Metabolic enzyme levels in human TIG-3 fibroblasts across immortalization and Myc or RAS transformation (targeted panel 2)

Human TIG-3 diploid fibroblasts were profiled alongside an hTERT and SV40 T-antigen immortalized derivative and two transformed lines made from it by expressing c-Myc or H-RAS G12V. Enzyme peptides were quantified by multiple reaction monitoring against heavy-isotope-labelled recombinant protein standards. Loss of p53 and RB control through the SV40 T antigens pushes cells into continuous proliferation, and Myc and active RAS further rewire metabolism.

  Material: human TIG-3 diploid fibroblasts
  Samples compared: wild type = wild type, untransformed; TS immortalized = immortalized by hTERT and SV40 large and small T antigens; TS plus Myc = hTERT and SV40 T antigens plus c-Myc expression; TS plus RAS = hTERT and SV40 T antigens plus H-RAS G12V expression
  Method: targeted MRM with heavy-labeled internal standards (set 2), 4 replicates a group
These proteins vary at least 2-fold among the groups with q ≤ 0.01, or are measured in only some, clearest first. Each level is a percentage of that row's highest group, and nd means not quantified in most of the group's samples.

  TK1: wild type = 21, TS immortalized = 100, TS plus Myc = 71, TS plus RAS = 54
  PIP4K2B: wild type = 89, TS immortalized = 73, TS plus Myc = 23, TS plus RAS = 100
  PYGL: wild type = 31, TS immortalized = 49, TS plus Myc = 100, TS plus RAS = 50
  PCK2: wild type = 100, TS immortalized = 53, TS plus Myc = 25, TS plus RAS = 58
  MTMR6: wild type = 100, TS immortalized = 27, TS plus Myc = 41, TS plus RAS = 24
  LPCAT1: wild type = 49, TS immortalized = 47, TS plus Myc = 67, TS plus RAS = 100
  SMPD4: wild type = 85, TS immortalized = 65, TS plus Myc = 100, TS plus RAS = 34
  SQLE: wild type = 42, TS immortalized = 36, TS plus Myc = 43, TS plus RAS = 100
  ETNK1: wild type = 60, TS immortalized = 39, TS plus Myc = 79, TS plus RAS = 100

Thymidine kinase 1 (TK1), a cell-cycle-regulated enzyme of DNA precursor salvage, is lowest in the untransformed fibroblasts and highest in the immortalized line. Squalene monooxygenase (SQLE, cholesterol synthesis), LPCAT1 and ethanolamine kinase 1 (phospholipid synthesis) peak in the RAS-transformed cells. Mitochondrial PEP carboxykinase (PCK2) is highest in the parental fibroblasts and lowest in the Myc line.